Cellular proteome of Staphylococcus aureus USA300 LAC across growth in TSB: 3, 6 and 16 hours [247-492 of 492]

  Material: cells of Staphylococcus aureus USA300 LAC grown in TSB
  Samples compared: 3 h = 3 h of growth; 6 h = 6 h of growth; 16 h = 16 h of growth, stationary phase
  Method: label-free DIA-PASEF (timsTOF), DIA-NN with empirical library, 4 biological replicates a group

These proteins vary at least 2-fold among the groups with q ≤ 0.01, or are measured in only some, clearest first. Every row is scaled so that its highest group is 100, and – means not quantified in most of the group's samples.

  SAUSA300_0843 Core domain-containing protein  3 h = 51, 6 h = 38, 16 h = 100
  sirA Iron compound ABC transporter, iron compound-binding protein SirA  3 h = 100, 6 h = 55, 16 h = 38
  SAUSA300_1909 Thioredoxin family protein  3 h = 35, 6 h = 49, 16 h = 100
  SAUSA300_2413 D-histidine (S)-2-aminobutanoyltransferase CntL  3 h = 100, 6 h = 27, 16 h = –
  folD Bifunctional protein FolD  3 h = 40, 6 h = 71, 16 h = 100
  SAUSA300_0181 Putative long chain fatty acid-CoA ligase VraA  3 h = 40, 6 h = 100, 16 h = 82
  SAUSA300_0105 Peptidase, M20/M25/M40 family  3 h = 35, 6 h = 51, 16 h = 100
  SAUSA300_0108 Antigen, 67 kDa  3 h = 31, 6 h = 63, 16 h = 100
  panC Pantothenate synthetase  3 h = 100, 6 h = 59, 16 h = 39
  pcrA ATP-dependent DNA helicase  3 h = 100, 6 h = 64, 16 h = 39
  SAUSA300_2422 Uncharacterized oxidoreductase SAUSA300_2422  3 h = 37, 6 h = 71, 16 h = 100
  ctsR Transcriptional regulator CtsR  3 h = 31, 6 h = 48, 16 h = 100
  atl Bifunctional autolysin  3 h = 40, 6 h = 45, 16 h = 100
  ureE Urease accessory protein UreE  3 h = 37, 6 h = 100, 16 h = 77
  SAUSA300_2299 Multidrug resistance protein A, drug resistance transporter  3 h = 100, 6 h = 62, 16 h = 35
  clpB Chaperone protein ClpB  3 h = 32, 6 h = 37, 16 h = 100
  SAUSA300_0384 Uncharacterized protein  3 h = 39, 6 h = 49, 16 h = 100
  gcvH Glycine cleavage system H protein  3 h = 40, 6 h = 36, 16 h = 100
  SAUSA300_2445 Transcriptional regulator, MerR family  3 h = 37, 6 h = 59, 16 h = 100
  SAUSA300_2517 Amidohydrolase family protein  3 h = 36, 6 h = 63, 16 h = 100
  SAUSA300_0535 Putative pyridoxal phosphate-dependent acyltransferase  3 h = 35, 6 h = 55, 16 h = 100
  gltD Glutamate synthase, small subunit  3 h = 100, 6 h = 80, 16 h = 29
  SAUSA300_2640 Putative transcriptional regulator  3 h = 100, 6 h = 96, 16 h = 30
  SAUSA300_1261 Putative glutamyl aminopeptidase  3 h = 40, 6 h = 60, 16 h = 100
  SAUSA300_0322 NADH-dependent flavin oxidoreductase, Oye family  3 h = 100, 6 h = 54, 16 h = 32
  rsfS Ribosomal silencing factor RsfS  3 h = 100, 6 h = 74, 16 h = 42
  SAUSA300_2543 Signal transduction protein TRAP  3 h = 29, 6 h = 82, 16 h = 100
  SAUSA300_0325 Glycine cleavage H-protein  3 h = 35, 6 h = 51, 16 h = 100
  SAUSA300_2076 Putative aldehyde dehydrogenase  3 h = 39, 6 h = 60, 16 h = 100
  SAUSA300_0550 Glycosyl transferase, group 1 family protein  3 h = 44, 6 h = 68, 16 h = 100
  sucD Succinate--CoA ligase [ADP-forming] subunit alpha  3 h = 41, 6 h = 83, 16 h = 100
  folK 2-amino-4-hydroxy-6-hydroxymethyldihydropteridine diphosphokinase  3 h = 100, 6 h = 72, 16 h = 37
  xerC Tyrosine recombinase XerC  3 h = 100, 6 h = 83, 16 h = 39
  SAUSA300_0229 Putative acyl-CoA transferase FadX  3 h = –, 6 h = 34, 16 h = 100
  SAUSA300_0338 Glyoxalase family protein  3 h = 30, 6 h = 54, 16 h = 100
  ltaS Lipoteichoic acid synthase  3 h = 100, 6 h = 51, 16 h = 31
  SAUSA300_2378 Uncharacterized protein  3 h = 42, 6 h = 76, 16 h = 100
  SAUSA300_1581 Uncharacterized protein  3 h = 29, 6 h = 52, 16 h = 100
  sbnC Siderophore biosynthesis protein, IucC family  3 h = 100, 6 h = 73, 16 h = 31
  clfB Clumping factor B  3 h = 100, 6 h = 45, 16 h = 37
  aur Neutral metalloproteinase  3 h = 100, 6 h = 80, 16 h = 32
  SAUSA300_1231 Gamma-aminobutyrate permease  3 h = 100, 6 h = 57, 16 h = 43
  dabA Probable inorganic carbon transporter subunit DabA  3 h = 100, 6 h = 57, 16 h = 38
  tpx Thiol peroxidase  3 h = 43, 6 h = 62, 16 h = 100
  glpD Aerobic glycerol-3-phosphate dehydrogenase  3 h = 66, 6 h = 43, 16 h = 100
  SAUSA300_2384 Putative Na+/H+ antiporter  3 h = 100, 6 h = 54, 16 h = 43
  SAUSA300_0222 Putative membrane protein  3 h = 100, 6 h = 53, 16 h = 39
  SAUSA300_1460 Peptidase, M20/M25/M40 family  3 h = 41, 6 h = 73, 16 h = 100
  SAUSA300_0372 Putative lipoprotein  3 h = 51, 6 h = 39, 16 h = 100
  mtlA Mannitol-specific phosphotransferase enzyme IIA component  3 h = 36, 6 h = 66, 16 h = 100
  SAUSA300_2246 YokE-like PH domain-containing protein  3 h = 35, 6 h = 50, 16 h = 100
  SAUSA300_1335 DUF4889 domain-containing protein  3 h = 100, 6 h = 67, 16 h = 42
  SAUSA300_2209 Uncharacterized protein  3 h = 38, 6 h = 59, 16 h = 100
  SAUSA300_0079 Putative lipoprotein  3 h = 43, 6 h = 72, 16 h = 100
  SAUSA300_2086 Uncharacterized protein  3 h = 100, 6 h = 55, 16 h = 41
  SAUSA300_0176 ABC transporter, permease protein  3 h = 100, 6 h = 66, 16 h = 31
  SAUSA300_0688 Oxidoreductase, aldo/keto reductase family  3 h = 46, 6 h = 67, 16 h = 100
  proC Pyrroline-5-carboxylate reductase  3 h = 41, 6 h = 56, 16 h = 100
  SAUSA300_1691 Glutamyl-aminopeptidase  3 h = 38, 6 h = 61, 16 h = 100
  scdA Iron-sulfur cluster repair protein ScdA  3 h = 31, 6 h = 89, 16 h = 100
  isdI Heme oxygenase (staphylobilin-producing) 2  3 h = 38, 6 h = 56, 16 h = 100
  SAUSA300_1697 Putative dipeptidase SAUSA300_1697  3 h = 42, 6 h = 75, 16 h = 100
  SAUSA300_1952 PhiPV083 ORF027-like protein  3 h = 29, 6 h = 72, 16 h = 100
  SAUSA300_0070 Putative lysophospholipase  3 h = 34, 6 h = 66, 16 h = 100
  rnhB Ribonuclease HII  3 h = 100, 6 h = 60, 16 h = 39
  treC Alpha,alpha-phosphotrehalase  3 h = 38, 6 h = 100, 16 h = 59
  adh Alcohol dehydrogenase  3 h = 31, 6 h = 77, 16 h = 100
  SAUSA300_0777 Cold shock protein CspA  3 h = 100, 6 h = 65, 16 h = 37
  SAUSA300_2144 Alkaline shock response membrane anchor protein AmaP  3 h = 41, 6 h = 56, 16 h = 100
  pbp4 Penicillin-binding protein 4  3 h = 100, 6 h = 56, 16 h = 43
  ureB Urease subunit beta  3 h = 38, 6 h = 100, 16 h = 57
  gpmA 2,3-bisphosphoglycerate-dependent phosphoglycerate mutase  3 h = 41, 6 h = 81, 16 h = 100
  SAUSA300_2137 Alanine racemase N-terminal domain-containing protein  3 h = 100, 6 h = 44, 16 h = 38
  SAUSA300_2332 Heat shock protein  3 h = 46, 6 h = 61, 16 h = 100
  SAUSA300_1449 MutT/nudix family protein  3 h = 46, 6 h = 67, 16 h = 100
  hslO 33 kDa chaperonin  3 h = 100, 6 h = 67, 16 h = 47
  sepF Cell division protein SepF  3 h = 100, 6 h = 70, 16 h = 44
  SAUSA300_0420 Cytosolic protein  3 h = 88, 6 h = 100, 16 h = 44
  ssaA Secretory antigen SsaA  3 h = 37, 6 h = 100, 16 h = 84
  clpC ATP-dependent Clp protease ATP-binding subunit ClpC  3 h = 39, 6 h = 47, 16 h = 100
  ureF Urease accessory protein UreF  3 h = 63, 6 h = 100, 16 h = 40
  ribBA Riboflavin biosynthesis protein RibBA  3 h = 30, 6 h = 100, 16 h = 41
  SAUSA300_2626 DinB-like domain-containing protein  3 h = 37, 6 h = 66, 16 h = 100
  SAUSA300_2343 nitrate reductase (quinone)  3 h = 100, 6 h = 44, 16 h = 42
  SAUSA300_0987 Cytochrome D ubiquinol oxidase, subunit II  3 h = 100, 6 h = 80, 16 h = 40
  SAUSA300_0119 Ornithine cyclodeaminase  3 h = 100, 6 h = 67, 16 h = 33
  SAUSA300_1804 Glucosamine-6-phosphate isomerase  3 h = 44, 6 h = 69, 16 h = 100
  SAUSA300_0327 Deacetylase sirtuin-type domain-containing protein  3 h = 100, 6 h = 70, 16 h = 40
  truB tRNA pseudouridine synthase B  3 h = 38, 6 h = 50, 16 h = 100
  SAUSA300_1987 Hydrolase, carbon-nitrogen family  3 h = 39, 6 h = 50, 16 h = 100
  SAUSA300_1334 Putative membrane protein  3 h = 100, 6 h = 67, 16 h = 43
  SAUSA300_1437 PhiSLT ORF204-like protein  3 h = 44, 6 h = 46, 16 h = 100
  SAUSA300_0394 FAD/NAD(P)-binding Rossmann fold Superfamily  3 h = 41, 6 h = 92, 16 h = 100
  SAUSA300_0814 Abi family protein  3 h = 100, 6 h = 59, 16 h = 44
  SAUSA300_0559 Putative long chain fatty acid-CoA ligase VraA  3 h = 48, 6 h = 41, 16 h = 100
  SAUSA300_1905 Peptidase C45 hydrolase domain-containing protein  3 h = 41, 6 h = 52, 16 h = 100
  SAUSA300_0390 Phage protein  3 h = 45, 6 h = 53, 16 h = 100
  cshA DEAD-box ATP-dependent RNA helicase CshA  3 h = 100, 6 h = 64, 16 h = 42
  uvrB UvrABC system protein B  3 h = 48, 6 h = 66, 16 h = 100
  essD Type VII secretion system protein EssD  3 h = 100, 6 h = 84, 16 h = 47
  pstS Phosphate-binding protein PstS  3 h = 100, 6 h = 42, 16 h = 43
  SAUSA300_1085 RNA-binding S4 domain-containing protein  3 h = 100, 6 h = 78, 16 h = 42
  SAUSA300_1565 Putative urea amidolyase  3 h = 38, 6 h = 84, 16 h = 100
  mtlD Mannitol-1-phosphate 5-dehydrogenase  3 h = 41, 6 h = 73, 16 h = 100
  SAUSA300_2489 Antibiotic transport-associated protein-like protein  3 h = 100, 6 h = 50, 16 h = 41
  SAUSA300_2097 NAD(P)-binding domain-containing protein  3 h = 40, 6 h = 61, 16 h = 100
  acpP Acyl carrier protein  3 h = 35, 6 h = 60, 16 h = 100
  SAUSA300_2135 Iron compound ABC transporter, permease protein  3 h = 100, 6 h = 58, 16 h = 38
  trmFO Methylenetetrahydrofolate--tRNA-(uracil-5-)-methyltransferase TrmFO  3 h = 100, 6 h = 68, 16 h = 49
  SAUSA300_1690 Putative thioredoxin  3 h = 40, 6 h = 68, 16 h = 100
  SAUSA300_1324 Probable queuosine precursor transporter  3 h = 100, 6 h = 55, 16 h = 39
  SAUSA300_1725 Transaldolase  3 h = 44, 6 h = 63, 16 h = 100
  SAUSA300_0013 Putative membrane protein  3 h = 100, 6 h = 58, 16 h = 45
  SAUSA300_1230 Uncharacterized protein  3 h = 44, 6 h = 59, 16 h = 100
  queG Epoxyqueuosine reductase  3 h = 100, 6 h = 67, 16 h = 42
  SAUSA300_0880 L-threonylcarbamoyladenylate synthase  3 h = 42, 6 h = 51, 16 h = 100
  folC Dihydrofolate synthase/folylpolyglutamate synthase  3 h = 100, 6 h = 71, 16 h = 47
  SAUSA300_2093 DUF393 domain-containing protein  3 h = 45, 6 h = 77, 16 h = 100
  lukS-PV Panton-Valentine leukocidin, LukS-PV  3 h = 40, 6 h = 100, 16 h = 96
  SAUSA300_0790 Putative arsenate reductase  3 h = 44, 6 h = 54, 16 h = 100
  sceD Probable transglycosylase SceD  3 h = 100, 6 h = 39, 16 h = 34
  SAUSA300_1010 DUF2197 domain-containing protein  3 h = 48, 6 h = 65, 16 h = 100
  pflA Pyruvate formate-lyase-activating enzyme  3 h = 73, 6 h = 100, 16 h = 37
  queC 7-cyano-7-deazaguanine synthase  3 h = 100, 6 h = 59, 16 h = 48
  SAUSA300_1462 Putative aromatic acid exporter C-terminal domain-containing protein  3 h = 100, 6 h = 66, 16 h = 46
  sdhC Succinate dehydrogenase, cytochrome b-558 subunit  3 h = 36, 6 h = 67, 16 h = 100
  sdaAB L-serine deaminase  3 h = 46, 6 h = 100, 16 h = 63
  crtO Glycosyl-4,4'-diaponeurosporenoate acyltransferase  3 h = 35, 6 h = 90, 16 h = 100
  SAUSA300_1744 Uncharacterized protein  3 h = 41, 6 h = 81, 16 h = 100
  spoVG Putative septation protein SpoVG  3 h = 43, 6 h = 68, 16 h = 100
  SAUSA300_0230 Putative membrane protein  3 h = 100, 6 h = 60, 16 h = 44
  metN2 Methionine import ATP-binding protein MetN 2  3 h = 100, 6 h = 52, 16 h = 46
  fhs Formate--tetrahydrofolate ligase  3 h = 48, 6 h = 70, 16 h = 100
  queE 7-carboxy-7-deazaguanine synthase  3 h = 100, 6 h = 56, 16 h = 47
  argG Argininosuccinate synthase  3 h = 100, 6 h = 60, 16 h = 49
  moeA Molybdopterin molybdenumtransferase  3 h = 47, 6 h = 75, 16 h = 100
  sdrH Serine-aspartate repeat family protein, SdrH  3 h = 34, 6 h = 88, 16 h = 100
  SAUSA300_1173 Putative acetoacetyl-CoA reductase  3 h = 100, 6 h = 70, 16 h = 46
  lytH Probable cell wall amidase LytH  3 h = 100, 6 h = 66, 16 h = 48
  codY Global transcriptional regulator CodY  3 h = 47, 6 h = 61, 16 h = 100
  SAUSA300_0280 ESAT-6 secretion machinery protein EssA  3 h = 100, 6 h = 72, 16 h = 45
  hrcA Heat-inducible transcription repressor HrcA  3 h = 41, 6 h = 41, 16 h = 100
  SAUSA300_1572 UPF0473 protein SAUSA300_1572  3 h = 39, 6 h = 61, 16 h = 100
  SAUSA300_2133 Transporter gate domain protein  3 h = 100, 6 h = 63, 16 h = 43
  SAUSA300_0271 ABC transporter, ATP-binding protein  3 h = 100, 6 h = 48, 16 h = 41
  SAUSA300_0177 Acyl-CoA dehydrogenase  3 h = 100, 6 h = 75, 16 h = 48
  fruB Tagatose-6-phosphate kinase  3 h = 100, 6 h = 64, 16 h = 45
  scpA Segregation and condensation protein A  3 h = 100, 6 h = 85, 16 h = 49
  arsR Transcriptional repressor, ArsR family  3 h = 37, 6 h = 76, 16 h = 100
  SAUSA300_2087 Peptidase M20 domain-containing protein 2  3 h = 100, 6 h = 60, 16 h = 48
  pepT Peptidase T  3 h = 49, 6 h = 74, 16 h = 100
  SAUSA300_1844 thioredoxin-dependent peroxiredoxin  3 h = 40, 6 h = 69, 16 h = 100
  SAUSA300_2462 Putative NAD(P)H nitroreductase SAUSA300_2462  3 h = 39, 6 h = 73, 16 h = 100
  ureG Urease accessory protein UreG  3 h = 50, 6 h = 100, 16 h = 65
  hlgA Gamma-hemolysin component A  3 h = –, 6 h = 34, 16 h = 100
  SAUSA300_0422 Uncharacterized protein  3 h = 77, 6 h = 100, 16 h = 40
  SAUSA300_0911 Transporter, monovalent cation:proton antiporter-2 (CPA2) family protein  3 h = 100, 6 h = 59, 16 h = 45
  SAUSA300_1721 Staphylococcal protein  3 h = 100, 6 h = 51, 16 h = 38
  SAUSA300_0237 Inosine-uridine preferring nucleoside hydrolase  3 h = 36, 6 h = 45, 16 h = 100
  SAUSA300_2162 lysostaphin  3 h = 100, 6 h = 60, 16 h = 38
  SAUSA300_1965 Conserved hypothetical phage protein  3 h = 48, 6 h = 69, 16 h = 100
  holB DNA polymerase III subunit delta'  3 h = 100, 6 h = 72, 16 h = 50
  SAUSA300_1506 Thiamine-binding protein domain-containing protein  3 h = 68, 6 h = 44, 16 h = 100
  uppP Undecaprenyl-diphosphatase  3 h = 100, 6 h = 68, 16 h = 46
  SAUSA300_2262 Putative membrane protein  3 h = 100, 6 h = 68, 16 h = 43
  SAUSA300_1252 Amino acid carrier protein  3 h = 100, 6 h = 58, 16 h = 45
  SAUSA300_0097 DNA2/NAM7 helicase-like C-terminal domain-containing protein  3 h = 46, 6 h = 68, 16 h = 100
  SAUSA300_2321 Putative membrane protein  3 h = 100, 6 h = 51, 16 h = 41
  SAUSA300_2617 Putative cobalt ABC transporter, ATP-binding protein  3 h = 100, 6 h = 77, 16 h = 46
  SAUSA300_0518 NYN domain-containing protein  3 h = 100, 6 h = 82, 16 h = 50
  SAUSA300_0414 Uncharacterized lipoprotein SAUSA300_0414  3 h = 37, 6 h = 95, 16 h = 100
  sarT Staphylococcal accessory regulator T  3 h = 100, 6 h = 44, 16 h = –
  SAUSA300_2505 Acetyltransferase, GNAT family  3 h = 100, 6 h = 88, 16 h = 48
  SAUSA300_2358 ABC transporter, permease protein  3 h = 100, 6 h = 68, 16 h = 50
  SAUSA300_1286 Aspartokinase  3 h = 84, 6 h = 100, 16 h = 40
  SAUSA300_0566 Amino acid permease  3 h = 100, 6 h = 57, 16 h = 44
  SAUSA300_pUSA010004 Uncharacterized protein  3 h = 38, 6 h = 63, 16 h = 100
  SAUSA300_0294 TIGR01741 family protein  3 h = 88, 6 h = 100, 16 h = 45
  SAUSA300_0277 Putative staphyloxanthin biosynthesis protein  3 h = 50, 6 h = 47, 16 h = 100
  SAUSA300_1301 Uncharacterized protein  3 h = 100, 6 h = 63, 16 h = 47
  deoB Phosphopentomutase  3 h = 46, 6 h = 64, 16 h = 100
  SAUSA300_1771 DUF1828 domain-containing protein  3 h = 44, 6 h = 51, 16 h = 100
  SAUSA300_2310 Uncharacterized HTH-type transcriptional regulator SAUSA300_2310  3 h = 100, 6 h = 64, 16 h = 46
  cap5F Capsular polysaccharide biosynthesis protein Cap5F  3 h = 44, 6 h = 57, 16 h = 100
  SAUSA300_2474 Thioredoxin domain-containing protein  3 h = 35, 6 h = 57, 16 h = 100
  opuCd Glycine betaine/carnitine/choline transport system permease  3 h = 45, 6 h = 94, 16 h = 100
  SAUSA300_1155 Zinc metalloprotease  3 h = 100, 6 h = 64, 16 h = 47
  esxB Type VII secretion system extracellular protein B  3 h = 100, 6 h = 89, 16 h = 47
  SAUSA300_1803 Staphylococcal protein  3 h = 34, 6 h = 62, 16 h = 100
  vga ABC transporter, ATP-binding protein  3 h = 100, 6 h = 76, 16 h = 44
  cobB NAD-dependent protein deacetylase  3 h = 43, 6 h = 67, 16 h = 100
  SAUSA300_0223 Staphylococcal complement inhibitor  3 h = 100, 6 h = 46, 16 h = 61
  SAUSA300_0215 Isoprenylcysteine carboxyl methyltransferase family protein  3 h = 100, 6 h = 65, 16 h = 44
  splB Serine protease SplB  3 h = 32, 6 h = 100, 16 h = 88
  SAUSA300_2273 Na+/H+ antiporter family protein  3 h = 100, 6 h = 61, 16 h = 47
  sdaAA L-serine dehydratase  3 h = 43, 6 h = 100, 16 h = 51
  ampA Probable cytosol aminopeptidase  3 h = 47, 6 h = 64, 16 h = 100
  pyc Pyruvate carboxylase  3 h = 49, 6 h = 77, 16 h = 100
  SAUSA300_0358 Putative 5-methyltetrahydrofolate--homocysteine methyltransferase  3 h = 100, 6 h = 81, 16 h = 39
  SAUSA300_1802 Uncharacterized protein  3 h = 100, 6 h = 57, 16 h = 46
  murA UDP-N-acetylglucosamine 1-carboxyvinyltransferase  3 h = 100, 6 h = 63, 16 h = 49
  dnaK Chaperone protein DnaK  3 h = 57, 6 h = 50, 16 h = 100
  dltD Protein DltD  3 h = 100, 6 h = 58, 16 h = 48
  SAUSA300_0107 Na/Pi cotransporter family protein  3 h = 100, 6 h = 49, 16 h = 59
  SAUSA300_1566 Carboxyltransferase domain-containing protein  3 h = 44, 6 h = 82, 16 h = 100
  SAUSA300_0234 nitric oxide dioxygenase  3 h = 37, 6 h = 100, 16 h = 74
  potA Spermidine/putrescine import ATP-binding protein PotA  3 h = 100, 6 h = 63, 16 h = 48
  azoR FMN-dependent NADH:quinone oxidoreductase  3 h = 46, 6 h = 72, 16 h = 100
  SAUSA300_1938 Phi77 ORF006-like protein, putative capsid protein  3 h = 85, 6 h = 100, 16 h = 44
  SAUSA300_1203 DNA-binding protein  3 h = 50, 6 h = 74, 16 h = 100
  SAUSA300_2523 Uncharacterized protein  3 h = 100, 6 h = 47, 16 h = 48
  SAUSA300_0780 Orthopoxovirus protein, PF05708 family  3 h = 100, 6 h = 42, 16 h = 35
  SAUSA300_0178 Na+-translocating membrane potential-generating system MpsC domain-containing protein  3 h = 49, 6 h = 100, 16 h = 71
  SAUSA300_1557 Hydrolase, HAD-superfamily, subfamily IIIA  3 h = 100, 6 h = 77, 16 h = 44
  SAUSA300_0482 Polysaccharide biosynthesis protein  3 h = 100, 6 h = 64, 16 h = 48
  SAUSA300_0273 Putative membrane protein  3 h = 100, 6 h = 62, 16 h = 47
  SAUSA300_2522 DUF4176 domain-containing protein  3 h = 50, 6 h = 52, 16 h = 100
  gntP Gluconate permease  3 h = 40, 6 h = 100, 16 h = 67
  SAUSA300_0692 DoxX family protein  3 h = 65, 6 h = 49, 16 h = 100
  SAUSA300_0122 Siderophore biosynthesis protein, IucA/IucC family  3 h = 100, 6 h = 61, 16 h = 46
  SAUSA300_0693 Putative lipoprotein  3 h = 64, 6 h = 50, 16 h = 100
  SAUSA300_1291 Uncharacterized hydrolase SAUSA300_1291  3 h = 49, 6 h = 85, 16 h = 100
  ureC Urease subunit alpha  3 h = 50, 6 h = 100, 16 h = 51
  SAUSA300_1303 YozC  3 h = 100, 6 h = 59, 16 h = 48
  trmR tRNA 5-hydroxyuridine methyltransferase  3 h = 100, 6 h = 76, 16 h = 48
  lrgA Antiholin-like protein LrgA  3 h = 56, 6 h = 100, 16 h = 45
  SAUSA300_0797 ABC transporter permease protein  3 h = 100, 6 h = 47, 16 h = 45
  SAUSA300_1052 Fibrinogen-binding protein  3 h = 38, 6 h = 59, 16 h = 100
  yidC Membrane protein insertase YidC  3 h = 100, 6 h = 59, 16 h = 50
  SAUSA300_0603 Uncharacterized protein  3 h = 100, 6 h = 64, 16 h = 47
  modC Molybdenum ABC transporter, ATP-binding protein ModC  3 h = 100, 6 h = 75, 16 h = 48
  SAUSA300_0656 DUF985 domain-containing protein  3 h = 42, 6 h = 88, 16 h = 100
  SAUSA300_1312 Acetyltransferase, GNAT family  3 h = 100, 6 h = 55, 16 h = 46
  SAUSA300_1577 TPR domain protein  3 h = 100, 6 h = 71, 16 h = 47
  SAUSA300_0173 DUF4242 domain-containing protein  3 h = 100, 6 h = 73, 16 h = 48
  SAUSA300_2436 Putative cell wall surface anchor family protein  3 h = 100, 6 h = 40, 16 h = 50
  SAUSA300_0661 DUF1129 family protein  3 h = 100, 6 h = 67, 16 h = 47
  SAUSA300_2625 Transcriptional regulator, PadR family  3 h = 48, 6 h = 86, 16 h = 100
  pabA Para-aminobenzoate synthase, glutamine amidotransferase, component II  3 h = 100, 6 h = 59, 16 h = 46
  SAUSA300_1338 UPF0398 protein SAUSA300_1338  3 h = 100, 6 h = 86, 16 h = 50
  fda Fructose-bisphosphate aldolase class 1  3 h = 48, 6 h = 68, 16 h = 100
  rot HTH-type transcriptional regulator rot  3 h = 100, 6 h = 44, 16 h = 63
  SAUSA300_2276 Peptidase, M20/M25/M40 family  3 h = 49, 6 h = 64, 16 h = 100
  rplQ Large ribosomal subunit protein bL17  3 h = 45, 6 h = 100, 16 h = 63
  isdE High-affinity heme uptake system protein IsdE  3 h = 100, 6 h = 65, 16 h = 50
  nuc Thermonuclease  3 h = 49, 6 h = 65, 16 h = 100